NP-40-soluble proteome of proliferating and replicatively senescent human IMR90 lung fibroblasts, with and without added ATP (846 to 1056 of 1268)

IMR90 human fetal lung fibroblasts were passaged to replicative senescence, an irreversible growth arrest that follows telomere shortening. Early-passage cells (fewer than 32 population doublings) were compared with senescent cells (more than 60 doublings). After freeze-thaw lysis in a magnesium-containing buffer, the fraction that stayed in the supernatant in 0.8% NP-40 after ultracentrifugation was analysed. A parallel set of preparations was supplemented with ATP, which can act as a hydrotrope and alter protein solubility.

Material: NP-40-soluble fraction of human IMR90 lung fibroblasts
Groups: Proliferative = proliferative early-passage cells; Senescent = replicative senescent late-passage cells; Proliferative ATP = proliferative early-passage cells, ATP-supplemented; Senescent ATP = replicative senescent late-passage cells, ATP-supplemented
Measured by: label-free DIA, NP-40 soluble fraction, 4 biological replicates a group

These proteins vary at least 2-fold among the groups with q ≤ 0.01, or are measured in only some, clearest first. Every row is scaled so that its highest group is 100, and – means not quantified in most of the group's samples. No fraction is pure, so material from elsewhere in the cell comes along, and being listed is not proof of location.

DLGAP5 – Disks large-associated protein 5 | Proliferative = 100, Senescent = 48, Proliferative ATP = 76, Senescent ATP = 43
ALG1 – Chitobiosyldiphosphodolichol beta-mannosyltransferase | Proliferative = 67, Senescent = 100, Proliferative ATP = 43, Senescent ATP = 56
HMGN3 – High mobility group nucleosome-binding domain-containing protein 3 | Proliferative = 49, Senescent = 46, Proliferative ATP = 100, Senescent ATP = 52
RBM8A – RNA-binding protein 8A | Proliferative = 81, Senescent = 49, Proliferative ATP = 100, Senescent ATP = 70
PLBD2 – Putative phospholipase B-like 2 | Proliferative = 50, Senescent = 86, Proliferative ATP = 56, Senescent ATP = 100
DDX5 – Probable ATP-dependent RNA helicase DDX5 | Proliferative = 100, Senescent = 74, Proliferative ATP = 67, Senescent ATP = 50
VEZT – Vezatin | Proliferative = 84, Senescent = 100, Proliferative ATP = 48, Senescent ATP = 53
ADGRG6 – Adhesion G-protein coupled receptor G6 | Proliferative = 94, Senescent = 33, Proliferative ATP = 100, Senescent ATP = 36
TMEM59 – Transmembrane protein 59 | Proliferative = 77, Senescent = 48, Proliferative ATP = 100, Senescent ATP = 78
NOP56 – Nucleolar protein 56 | Proliferative = 42, Senescent = 42, Proliferative ATP = 100, Senescent ATP = 74
CTDSPL2 – CTD small phosphatase-like protein 2 | Proliferative = 76, Senescent = 45, Proliferative ATP = 100, Senescent ATP = 40
FUS – RNA-binding protein FUS | Proliferative = 65, Senescent = 48, Proliferative ATP = 100, Senescent ATP = 57
PCIF1 – mRNA (2'-O-methyladenosine-N(6)-)-methyltransferase | Proliferative = 100, Senescent = 84, Proliferative ATP = 54, Senescent ATP = 37
GSTM2 – Glutathione S-transferase Mu 2 | Proliferative = 76, Senescent = 100, Proliferative ATP = 49, Senescent ATP = 77
GTF2F1 – General transcription factor IIF subunit 1 | Proliferative = 43, Senescent = 43, Proliferative ATP = 100, Senescent ATP = 58
PPP2R5B – Serine/threonine-protein phosphatase 2A 56 kDa regulatory subunit beta isoform | Proliferative = 82, Senescent = 100, Proliferative ATP = 39, Senescent ATP = 73
SMC6 – Structural maintenance of chromosomes protein 6 | Proliferative = 99, Senescent = 49, Proliferative ATP = 100, Senescent ATP = 55
UQCRB – Cytochrome b-c1 complex subunit 7 | Proliferative = 50, Senescent = 44, Proliferative ATP = 89, Senescent ATP = 100
GTF2I – General transcription factor II-I | Proliferative = 100, Senescent = 79, Proliferative ATP = 64, Senescent ATP = 46
MFSD6 – Major facilitator superfamily domain-containing protein 6 | Proliferative = 27, Senescent = 100, Proliferative ATP = 52, Senescent ATP = 99
LACTB – Serine beta-lactamase-like protein LACTB, mitochondrial | Proliferative = 48, Senescent = 64, Proliferative ATP = 66, Senescent ATP = 100
LTBP1 – Latent-transforming growth factor beta-binding protein 1 | Proliferative = 50, Senescent = 81, Proliferative ATP = 66, Senescent ATP = 100
GOLM1 – Golgi membrane protein 1 | Proliferative = 75, Senescent = 49, Proliferative ATP = 100, Senescent ATP = 58
SRPK2 – SRSF protein kinase 2 | Proliferative = 91, Senescent = 100, Proliferative ATP = 46, Senescent ATP = 50
ATAD3A – ATPase family AAA domain-containing protein 3A | Proliferative = 56, Senescent = 43, Proliferative ATP = 100, Senescent ATP = 83
FIG4 – Polyphosphoinositide phosphatase | Proliferative = 84, Senescent = 100, Proliferative ATP = 47, Senescent ATP = 63
CDKN2A – Cyclin-dependent kinase inhibitor 2A | Proliferative = 39, Senescent = 52, Proliferative ATP = 72, Senescent ATP = 100
DBI – Acyl-CoA-binding protein | Proliferative = 55, Senescent = 46, Proliferative ATP = 93, Senescent ATP = 100
CUTA – Protein CutA | Proliferative = 55, Senescent = 48, Proliferative ATP = 100, Senescent ATP = 88
SMARCC1 – SWI/SNF complex subunit SMARCC1 | Proliferative = 89, Senescent = 54, Proliferative ATP = 100, Senescent ATP = 50
PNPLA6 – Patatin-like phospholipase domain-containing protein 6 | Proliferative = 66, Senescent = 100, Proliferative ATP = 39, Senescent ATP = 59
IK – Protein Red | Proliferative = 53, Senescent = 49, Proliferative ATP = 100, Senescent ATP = 79
TOMM5 – Mitochondrial import receptor subunit TOM5 homolog | Proliferative = 59, Senescent = 45, Proliferative ATP = 100, Senescent ATP = 86
TOMM20 – Mitochondrial import receptor subunit TOM20 homolog | Proliferative = 47, Senescent = 39, Proliferative ATP = 100, Senescent ATP = 76
COL4A2 – Collagen alpha-2(IV) chain | Proliferative = 48, Senescent = 52, Proliferative ATP = 100, Senescent ATP = 79
PRORP – Mitochondrial ribonuclease P catalytic subunit | Proliferative = 78, Senescent = 100, Proliferative ATP = 43, Senescent ATP = 50
APOE – Apolipoprotein E | Proliferative = 48, Senescent = 59, Proliferative ATP = 60, Senescent ATP = 100
EXOSC10 – Exosome complex component 10 | Proliferative = 100, Senescent = 85, Proliferative ATP = 59, Senescent ATP = 44
ZCCHC3 – Zinc finger CCHC domain-containing protein 3 | Proliferative = 60, Senescent = 41, Proliferative ATP = 100, Senescent ATP = 82
CSE1L – Exportin-2 | Proliferative = 100, Senescent = 76, Proliferative ATP = 67, Senescent ATP = 48
CD82 – CD82 antigen | Proliferative = 49, Senescent = 88, Proliferative ATP = 55, Senescent ATP = 100
CD99L2 – CD99 antigen-like protein 2 | Proliferative = 49, Senescent = 52, Proliferative ATP = 100, Senescent ATP = 94
UCK2 – Uridine-cytidine kinase 2 | Proliferative = 100, Senescent = 69, Proliferative ATP = 62, Senescent ATP = 44
RFC5 – Replication factor C subunit 5 | Proliferative = 100, Senescent = 62, Proliferative ATP = 77, Senescent ATP = 45
RIDA – 2-iminobutanoate/2-iminopropanoate deaminase | Proliferative = 48, Senescent = 61, Proliferative ATP = 58, Senescent ATP = 100
COX4I1 – Cytochrome c oxidase subunit 4 isoform 1, mitochondrial | Proliferative = 52, Senescent = 48, Proliferative ATP = 84, Senescent ATP = 100
EYA3 – Protein phosphatase EYA3 | Proliferative = 100, Senescent = 70, Proliferative ATP = 72, Senescent ATP = 47
ALDH16A1 – Aldehyde dehydrogenase family 16 member A1 | Proliferative = 100, Senescent = 69, Proliferative ATP = 62, Senescent ATP = 45
GNAI3 – Guanine nucleotide-binding protein G(i) subunit alpha-3 | Proliferative = 100, Senescent = 73, Proliferative ATP = 60, Senescent ATP = 47
XPO7 – Exportin-7 | Proliferative = 100, Senescent = 95, Proliferative ATP = 58, Senescent ATP = 49
BOLA3 – BolA-like protein 3 | Proliferative = 59, Senescent = 49, Proliferative ATP = 100, Senescent ATP = 80
ASDURF – ASNSD1 upstream open reading frame protein | Proliferative = 51, Senescent = 44, Proliferative ATP = 100, Senescent ATP = 70
EZH2 – Histone-lysine N-methyltransferase EZH2 | Proliferative = 100, Senescent = 32, Proliferative ATP = –, Senescent ATP = –
CDKN1B – Cyclin-dependent kinase inhibitor 1B | Proliferative = 50, Senescent = 46, Proliferative ATP = 100, Senescent ATP = 37
MRPL9 – Large ribosomal subunit protein bL9m | Proliferative = 100, Senescent = 77, Proliferative ATP = 48, Senescent ATP = 45
CAVIN2 – Caveolae-associated protein 2 | Proliferative = 49, Senescent = 63, Proliferative ATP = 85, Senescent ATP = 100
CDC27 – Cell division cycle protein 27 homolog | Proliferative = 100, Senescent = 77, Proliferative ATP = 63, Senescent ATP = 44
TMEM263 – Transmembrane protein 263 | Proliferative = 27, Senescent = 41, Proliferative ATP = 44, Senescent ATP = 100
STEEP1 – STING ER exit protein | Proliferative = 100, Senescent = 65, Proliferative ATP = 66, Senescent ATP = 38
UQCR11 – Cytochrome b-c1 complex subunit 10 | Proliferative = 46, Senescent = 51, Proliferative ATP = 85, Senescent ATP = 100
AP5Z1 – AP-5 complex subunit zeta-1 | Proliferative = 83, Senescent = 100, Proliferative ATP = 46, Senescent ATP = 48
CTPS1 – CTP synthase 1 | Proliferative = 100, Senescent = 77, Proliferative ATP = 74, Senescent ATP = 50
RHOT1 – Mitochondrial Rho GTPase 1 | Proliferative = 67, Senescent = 100, Proliferative ATP = 40, Senescent ATP = 40
TPST1 – Protein-tyrosine sulfotransferase 1 | Proliferative = 49, Senescent = 61, Proliferative ATP = 76, Senescent ATP = 100
TOMM7 – Mitochondrial import receptor subunit TOM7 homolog | Proliferative = 67, Senescent = 44, Proliferative ATP = 100, Senescent ATP = 79
TMEM260 – Protein O-mannosyl-transferase TMEM260 | Proliferative = 48, Senescent = 72, Proliferative ATP = 66, Senescent ATP = 100
PYCARD – Apoptosis-associated speck-like protein containing a CARD | Proliferative = 57, Senescent = 48, Proliferative ATP = 85, Senescent ATP = 100
PRIM1 – DNA primase small subunit | Proliferative = 100, Senescent = 40, Proliferative ATP = 62, Senescent ATP = –
DSN1 – Kinetochore-associated protein DSN1 homolog | Proliferative = 97, Senescent = 57, Proliferative ATP = 100, Senescent ATP = 40
OSBPL8 – Oxysterol-binding protein-related protein 8 | Proliferative = 61, Senescent = 100, Proliferative ATP = 45, Senescent ATP = 67
HAS2 – Hyaluronan synthase 2 | Proliferative = 100, Senescent = 51, Proliferative ATP = 94, Senescent ATP = 44
ATP5IF1 – ATPase inhibitor, mitochondrial | Proliferative = 47, Senescent = 55, Proliferative ATP = 78, Senescent ATP = 100
HEATR5A – HEAT repeat-containing protein 5A | Proliferative = 65, Senescent = 100, Proliferative ATP = 42, Senescent ATP = 62
NOTCH3 – Neurogenic locus notch homolog protein 3 | Proliferative = 50, Senescent = 86, Proliferative ATP = 58, Senescent ATP = 100
RBMXL1 – RNA binding motif protein, X-linked-like-1 | Proliferative = 38, Senescent = 39, Proliferative ATP = 100, Senescent ATP = 87
NBAS – NBAS subunit of NRZ tethering complex | Proliferative = 72, Senescent = 100, Proliferative ATP = 38, Senescent ATP = 64
S100A4 – Protein S100-A4 | Proliferative = 44, Senescent = 59, Proliferative ATP = 82, Senescent ATP = 100
POGZ – Pogo transposable element with ZNF domain | Proliferative = 100, Senescent = 66, Proliferative ATP = 70, Senescent ATP = 48
SRRM2 – Serine/arginine repetitive matrix protein 2 | Proliferative = 39, Senescent = 62, Proliferative ATP = 76, Senescent ATP = 100
CYB5D2 – Neuferricin | Proliferative = 45, Senescent = 69, Proliferative ATP = 53, Senescent ATP = 100
ARHGEF28 – Rho guanine nucleotide exchange factor 28 | Proliferative = 58, Senescent = 100, Proliferative ATP = 35, Senescent ATP = 76
CRCP – DNA-directed RNA polymerase III subunit RPC9 | Proliferative = –, Senescent = 40, Proliferative ATP = 100, Senescent ATP = 54
RPS29 – Small ribosomal subunit protein uS14 | Proliferative = –, Senescent = –, Proliferative ATP = 100, Senescent ATP = 31
F3 – Tissue factor | Proliferative = 38, Senescent = 75, Proliferative ATP = 55, Senescent ATP = 100
RPL13 – Large ribosomal subunit protein eL13 | Proliferative = 52, Senescent = 47, Proliferative ATP = 100, Senescent ATP = 97
TRMT61A – tRNA (adenine(58)-N(1))-methyltransferase catalytic subunit TRMT61A | Proliferative = 100, Senescent = 70, Proliferative ATP = 60, Senescent ATP = 50
CSTB – Cystatin-B | Proliferative = 50, Senescent = 56, Proliferative ATP = 75, Senescent ATP = 100
RPS2 – Small ribosomal subunit protein uS5 | Proliferative = 46, Senescent = 44, Proliferative ATP = 100, Senescent ATP = 77
LMF1 – Lipase maturation factor 1 | Proliferative = 48, Senescent = 78, Proliferative ATP = 60, Senescent ATP = 100
SMYD5 – Protein-lysine N-trimethyltransferase SMYD5 | Proliferative = 100, Senescent = 86, Proliferative ATP = 61, Senescent ATP = 49
BASP1 – Brain acid soluble protein 1 | Proliferative = 49, Senescent = 58, Proliferative ATP = 96, Senescent ATP = 100
DPF2 – Zinc finger protein ubi-d4 | Proliferative = 100, Senescent = 83, Proliferative ATP = 73, Senescent ATP = 46
BLVRA – Biliverdin reductase A | Proliferative = 66, Senescent = 100, Proliferative ATP = 47, Senescent ATP = 76
AURKA – Aurora kinase A | Proliferative = 90, Senescent = 48, Proliferative ATP = 100, Senescent ATP = 55
CTBP2 – C-terminal-binding protein 2 | Proliferative = 100, Senescent = 77, Proliferative ATP = 65, Senescent ATP = 49
KBTBD2 – Kelch repeat and BTB domain-containing protein 2 | Proliferative = 100, Senescent = 75, Proliferative ATP = 62, Senescent ATP = 50
SVIP – Small VCP/p97-interacting protein | Proliferative = –, Senescent = 39, Proliferative ATP = 100, Senescent ATP = 53
MEA1 – Male-enhanced antigen 1 | Proliferative = 38, Senescent = –, Proliferative ATP = 100, Senescent ATP = 41
TNFSF4 – Tumor necrosis factor ligand superfamily member 4 | Proliferative = 50, Senescent = 91, Proliferative ATP = 49, Senescent ATP = 100
TRADD – Tumor necrosis factor receptor type 1-associated DEATH domain protein | Proliferative = 58, Senescent = 100, Proliferative ATP = 42, Senescent ATP = 78
GFRA1 – GDNF family receptor alpha-1 | Proliferative = 68, Senescent = 39, Proliferative ATP = 100, Senescent ATP = 41
ZNF768 – Zinc finger protein 768 | Proliferative = 100, Senescent = 48, Proliferative ATP = 84, Senescent ATP = 44
CRNKL1 – Crooked neck-like protein 1 | Proliferative = 100, Senescent = 66, Proliferative ATP = 67, Senescent ATP = 44
CTCF – Transcriptional repressor CTCF | Proliferative = 100, Senescent = 30, Proliferative ATP = –, Senescent ATP = –
QRSL1 – Glutamyl-tRNA(Gln) amidotransferase subunit A, mitochondrial | Proliferative = 100, Senescent = 94, Proliferative ATP = 65, Senescent ATP = 47
NT5C – 5'(3')-deoxyribonucleotidase, cytosolic type | Proliferative = 96, Senescent = 100, Proliferative ATP = 49, Senescent ATP = 56
TULP3 – Tubby-related protein 3 | Proliferative = 69, Senescent = 41, Proliferative ATP = 100, Senescent ATP = 76
GREM1 – Gremlin-1 | Proliferative = 73, Senescent = 40, Proliferative ATP = 100, Senescent ATP = 52
SNRNP200 – U5 small nuclear ribonucleoprotein 200 kDa helicase | Proliferative = 68, Senescent = 48, Proliferative ATP = 100, Senescent ATP = 72
MED24 – Mediator of RNA polymerase II transcription subunit 24 | Proliferative = 100, Senescent = 75, Proliferative ATP = 43, Senescent ATP = 31
DGLUCY – D-glutamate cyclase, mitochondrial | Proliferative = 47, Senescent = 100, Proliferative ATP = 40, Senescent ATP = 51
SDC4 – Syndecan-4 | Proliferative = 63, Senescent = 45, Proliferative ATP = 100, Senescent ATP = 68
DMXL2 – DmX-like protein 2 | Proliferative = 58, Senescent = 86, Proliferative ATP = 43, Senescent ATP = 100
MCFD2 – Multiple coagulation factor deficiency protein 2 | Proliferative = 47, Senescent = 54, Proliferative ATP = 87, Senescent ATP = 100
COX7A1 – Cytochrome c oxidase subunit 7A1, mitochondrial | Proliferative = 28, Senescent = –, Proliferative ATP = 100, Senescent ATP = –
UFL1 – E3 UFM1-protein ligase 1 | Proliferative = 74, Senescent = 100, Proliferative ATP = 48, Senescent ATP = 57
AUH – Methylglutaconyl-CoA hydratase, mitochondrial | Proliferative = 81, Senescent = 100, Proliferative ATP = 46, Senescent ATP = 50
PDXP – Chronophin | Proliferative = 100, Senescent = 81, Proliferative ATP = 64, Senescent ATP = 48
THBS3 – Thrombospondin-3 | Proliferative = 100, Senescent = 49, Proliferative ATP = 75, Senescent ATP = 43
SLC27A4 – Long-chain fatty acid transport protein 4 | Proliferative = 72, Senescent = 100, Proliferative ATP = 49, Senescent ATP = 67
SP3 – Transcription factor Sp3 | Proliferative = 100, Senescent = 55, Proliferative ATP = 85, Senescent ATP = 45
ORC2 – Origin recognition complex subunit 2 | Proliferative = 100, Senescent = 62, Proliferative ATP = 82, Senescent ATP = 48
TTC7B – Tetratricopeptide repeat protein 7B | Proliferative = 77, Senescent = 100, Proliferative ATP = 50, Senescent ATP = 55
TRPV4 – Transient receptor potential cation channel subfamily V member 4 | Proliferative = 41, Senescent = 95, Proliferative ATP = 44, Senescent ATP = 100
LGALSL – Galectin-related protein | Proliferative = 100, Senescent = 69, Proliferative ATP = 86, Senescent ATP = 43
SUMO2 – Small ubiquitin-related modifier 2 | Proliferative = 64, Senescent = 41, Proliferative ATP = 100, Senescent ATP = 62
POLD3 – DNA polymerase delta subunit 3 | Proliferative = 95, Senescent = 55, Proliferative ATP = 100, Senescent ATP = 42
XRN1 – 5'-3' exoribonuclease 1 | Proliferative = 75, Senescent = 100, Proliferative ATP = 49, Senescent ATP = 49
SNU13 – NHP2-like protein 1 | Proliferative = 62, Senescent = 49, Proliferative ATP = 100, Senescent ATP = 72
CPNE7 – Copine-7 | Proliferative = 44, Senescent = 100, Proliferative ATP = 42, Senescent ATP = 91
TMA16 – Translation machinery-associated protein 16 | Proliferative = 86, Senescent = 48, Proliferative ATP = 100, Senescent ATP = 59
BRD2 – Bromodomain-containing protein 2 | Proliferative = 100, Senescent = 64, Proliferative ATP = 28, Senescent ATP = 42
ACTR8 – Actin-related protein 8 | Proliferative = 95, Senescent = 100, Proliferative ATP = 52, Senescent ATP = 48
CHD4 – Chromodomain-helicase-DNA-binding protein 4 | Proliferative = 100, Senescent = 73, Proliferative ATP = 67, Senescent ATP = 45
MED6 – Mediator of RNA polymerase II transcription subunit 6 | Proliferative = 100, Senescent = 73, Proliferative ATP = 62, Senescent ATP = 37
HMGN1 – Non-histone chromosomal protein HMG-14 | Proliferative = 57, Senescent = 46, Proliferative ATP = 100, Senescent ATP = 54
SYTL2 – Synaptotagmin-like protein 2 | Proliferative = 59, Senescent = 100, Proliferative ATP = 48, Senescent ATP = 78
STARD5 – StAR-related lipid transfer protein 5 | Proliferative = 55, Senescent = 100, Proliferative ATP = 49, Senescent ATP = 81
MRPS30 – Large ribosomal subunit protein mL65 | Proliferative = 100, Senescent = 83, Proliferative ATP = 47, Senescent ATP = 42
DYM – Dymeclin | Proliferative = 82, Senescent = 100, Proliferative ATP = 49, Senescent ATP = 67
FERRY3 – Ferry endosomal RAB5 effector complex subunit 3 | Proliferative = 68, Senescent = 100, Proliferative ATP = 45, Senescent ATP = 52
CNEP1R1 – Nuclear envelope phosphatase-regulatory subunit 1 | Proliferative = 66, Senescent = 35, Proliferative ATP = 100, Senescent ATP = 70
CETN2 – Centrin-2 | Proliferative = 47, Senescent = 45, Proliferative ATP = 100, Senescent ATP = 91
RETSAT – All-trans-retinol 13,14-reductase | Proliferative = 72, Senescent = 100, Proliferative ATP = 49, Senescent ATP = 68
MRPL2 – Large ribosomal subunit protein uL2m | Proliferative = 100, Senescent = 88, Proliferative ATP = 49, Senescent ATP = 50
SIPA1L3 – Signal-induced proliferation-associated 1-like protein 3 | Proliferative = 50, Senescent = 71, Proliferative ATP = 81, Senescent ATP = 100
ERCC4 – DNA repair endonuclease XPF | Proliferative = 100, Senescent = 76, Proliferative ATP = 60, Senescent ATP = 49
CORO1A – Coronin-1A | Proliferative = 100, Senescent = 71, Proliferative ATP = 67, Senescent ATP = 38
CORO1B – Coronin-1B | Proliferative = 72, Senescent = 100, Proliferative ATP = 48, Senescent ATP = 56
NEXN – Nexilin | Proliferative = 46, Senescent = 81, Proliferative ATP = 87, Senescent ATP = 100
H1-0 – Histone H1.0 | Proliferative = 32, Senescent = 81, Proliferative ATP = 99, Senescent ATP = 100
CTH – Cystathionine gamma-lyase | Proliferative = 42, Senescent = 93, Proliferative ATP = 61, Senescent ATP = 100
PARS2 – Probable proline--tRNA ligase, mitochondrial | Proliferative = 90, Senescent = 100, Proliferative ATP = 43, Senescent ATP = 74
PBX1 – Pre-B-cell leukemia transcription factor 1 | Proliferative = 100, Senescent = 89, Proliferative ATP = 49, Senescent ATP = 44
PFKFB4 – 6-phosphofructo-2-kinase/fructose-2,6-bisphosphatase 4 | Proliferative = 82, Senescent = 100, Proliferative ATP = 47, Senescent ATP = 57
NDUFAB1 – Acyl carrier protein, mitochondrial | Proliferative = 43, Senescent = 48, Proliferative ATP = 100, Senescent ATP = 77
MTA3 – Metastasis-associated protein MTA3 | Proliferative = 100, Senescent = 73, Proliferative ATP = 55, Senescent ATP = 43
CEMIP – Cell migration-inducing and hyaluronan-binding protein | Proliferative = 82, Senescent = 47, Proliferative ATP = 100, Senescent ATP = 58
NLRX1 – NLR family member X1 | Proliferative = 63, Senescent = 100, Proliferative ATP = 30, Senescent ATP = 70
WIPF2 – WAS/WASL-interacting protein family member 2 | Proliferative = 44, Senescent = 67, Proliferative ATP = 100, Senescent ATP = 92
ATG4B – Cysteine protease ATG4B | Proliferative = 100, Senescent = 94, Proliferative ATP = 58, Senescent ATP = 49
COG5 – Conserved oligomeric Golgi complex subunit 5 | Proliferative = 80, Senescent = 100, Proliferative ATP = 49, Senescent ATP = 59
ACOT1 – Acyl-coenzyme A thioesterase 1 | Proliferative = 94, Senescent = 100, Proliferative ATP = 44, Senescent ATP = 52
DDA1 – DET1- and DDB1-associated protein 1 | Proliferative = 57, Senescent = 50, Proliferative ATP = 100, Senescent ATP = 79
RASA3 – Ras GTPase-activating protein 3 | Proliferative = 100, Senescent = 95, Proliferative ATP = 62, Senescent ATP = 49
TNFRSF10A – Tumor necrosis factor receptor superfamily member 10A | Proliferative = 63, Senescent = –, Proliferative ATP = 100, Senescent ATP = 29
ACBD5 – Acyl-CoA-binding domain-containing protein 5 | Proliferative = 76, Senescent = 100, Proliferative ATP = 40, Senescent ATP = 63
CDC40 – Pre-mRNA-processing factor 17 | Proliferative = –, Senescent = –, Proliferative ATP = 31, Senescent ATP = 100
NDUFB8 – NADH dehydrogenase [ubiquinone] 1 beta subcomplex subunit 8, mitochondrial | Proliferative = 48, Senescent = 47, Proliferative ATP = 82, Senescent ATP = 100
TLK1 – Serine/threonine-protein kinase tousled-like 1 | Proliferative = 100, Senescent = 73, Proliferative ATP = 51, Senescent ATP = 45
RPS4X – Small ribosomal subunit protein eS4, X isoform | Proliferative = 50, Senescent = 47, Proliferative ATP = 100, Senescent ATP = 82
EIF2A – Eukaryotic translation initiation factor 2A | Proliferative = 100, Senescent = 86, Proliferative ATP = 57, Senescent ATP = 50
LIMS1 – LIM and senescent cell antigen-like-containing domain protein 1 | Proliferative = 80, Senescent = 100, Proliferative ATP = 41, Senescent ATP = 54
RDH13 – Retinol dehydrogenase 13 | Proliferative = 71, Senescent = 100, Proliferative ATP = 48, Senescent ATP = 67
NCAPD3 – Condensin-2 complex subunit D3 | Proliferative = 100, Senescent = 41, Proliferative ATP = 76, Senescent ATP = 34
FLVCR2 – Choline/ethanolamine transporter FLVCR2 | Proliferative = 41, Senescent = 97, Proliferative ATP = 39, Senescent ATP = 100
CCNC – Cyclin-C | Proliferative = 62, Senescent = 33, Proliferative ATP = 100, Senescent ATP = 58
FKBP5 – Peptidyl-prolyl cis-trans isomerase FKBP5 | Proliferative = 100, Senescent = 58, Proliferative ATP = 91, Senescent ATP = 48
MRPL3 – Large ribosomal subunit protein uL3m | Proliferative = 100, Senescent = 79, Proliferative ATP = 59, Senescent ATP = 46
TTI1 – TELO2-interacting protein 1 homolog | Proliferative = 100, Senescent = 98, Proliferative ATP = 59, Senescent ATP = 31
MBIP – MAP3K12-binding inhibitory protein 1 | Proliferative = 65, Senescent = 30, Proliferative ATP = 98, Senescent ATP = 100
BACE2 – Beta-secretase 2 | Proliferative = 84, Senescent = 48, Proliferative ATP = 100, Senescent ATP = 56
GPR155 – Lysosomal cholesterol signaling protein | Proliferative = 49, Senescent = 100, Proliferative ATP = 34, Senescent ATP = 97
GLRX – Glutaredoxin-1 | Proliferative = 57, Senescent = 44, Proliferative ATP = 100, Senescent ATP = 87
DHX38 – Pre-mRNA-splicing factor ATP-dependent RNA helicase PRP16 | Proliferative = 100, Senescent = 75, Proliferative ATP = 67, Senescent ATP = 44
TSR2 – Pre-rRNA-processing protein TSR2 homolog | Proliferative = 46, Senescent = 31, Proliferative ATP = 100, Senescent ATP = 57
MPV17L2 – Mpv17-like protein 2 | Proliferative = 73, Senescent = 50, Proliferative ATP = 100, Senescent ATP = 30
RAB29 – Ras-related protein Rab-7L1 | Proliferative = 67, Senescent = 100, Proliferative ATP = 43, Senescent ATP = 63
PRPF38A – Pre-mRNA-splicing factor 38A | Proliferative = 40, Senescent = –, Proliferative ATP = 83, Senescent ATP = 100
NRM – Nurim | Proliferative = 69, Senescent = 50, Proliferative ATP = 100, Senescent ATP = 67
YARS2 – Tyrosine--tRNA ligase, mitochondrial | Proliferative = 76, Senescent = 100, Proliferative ATP = 46, Senescent ATP = 51
UMAD1 – UBAP1-MVB12-associated (UMA)-domain containing protein 1 | Proliferative = 50, Senescent = 51, Proliferative ATP = 100, Senescent ATP = 95
SDSL – Serine dehydratase-like | Proliferative = 60, Senescent = 100, Proliferative ATP = 41, Senescent ATP = 63
PIK3IP1 – Phosphoinositide-3-kinase-interacting protein 1 | Proliferative = 45, Senescent = 69, Proliferative ATP = 50, Senescent ATP = 100
FHIP2B – FHF complex subunit HOOK-interacting protein 2B | Proliferative = 74, Senescent = 100, Proliferative ATP = 49, Senescent ATP = 72
TAF10 – Transcription initiation factor TFIID subunit 10 | Proliferative = 57, Senescent = 43, Proliferative ATP = 100, Senescent ATP = 56
GNE – Bifunctional UDP-N-acetylglucosamine 2-epimerase/N-acetylmannosamine kinase | Proliferative = 100, Senescent = 84, Proliferative ATP = 58, Senescent ATP = 47
IDS – Iduronate 2-sulfatase | Proliferative = 58, Senescent = 93, Proliferative ATP = 49, Senescent ATP = 100
SSH3 – Protein phosphatase Slingshot homolog 3 | Proliferative = 63, Senescent = 100, Proliferative ATP = 48, Senescent ATP = 74
UPF2 – Regulator of nonsense transcripts 2 | Proliferative = 90, Senescent = 100, Proliferative ATP = 62, Senescent ATP = 49
MATN2 – Matrilin-2 | Proliferative = 61, Senescent = 50, Proliferative ATP = 100, Senescent ATP = 86
VGLL4 – Transcription cofactor vestigial-like protein 4 | Proliferative = 69, Senescent = 47, Proliferative ATP = 100, Senescent ATP = 57
UBQLN4 – Ubiquilin-4 | Proliferative = 69, Senescent = 47, Proliferative ATP = 100, Senescent ATP = 72
OSTM1 – Osteopetrosis-associated transmembrane protein 1 | Proliferative = 49, Senescent = 73, Proliferative ATP = 96, Senescent ATP = 100
BAG3 – BAG family molecular chaperone regulator 3 | Proliferative = 49, Senescent = 78, Proliferative ATP = 100, Senescent ATP = 94
SMC5 – Structural maintenance of chromosomes protein 5 | Proliferative = 97, Senescent = 51, Proliferative ATP = 100, Senescent ATP = 49
MED23 – Mediator of RNA polymerase II transcription subunit 23 | Proliferative = 100, Senescent = 71, Proliferative ATP = 56, Senescent ATP = 44
IFITM3 – Interferon induced transmembrane protein 3 | Proliferative = 62, Senescent = 43, Proliferative ATP = 100, Senescent ATP = 69
IQGAP2 – Ras GTPase-activating-like protein IQGAP2 | Proliferative = 49, Senescent = 62, Proliferative ATP = 84, Senescent ATP = 100
HEXIM1 – Protein HEXIM1 | Proliferative = 67, Senescent = 49, Proliferative ATP = 100, Senescent ATP = 59
ABCG2 – Broad substrate specificity ATP-binding cassette transporter ABCG2 | Proliferative = 35, Senescent = 68, Proliferative ATP = 50, Senescent ATP = 100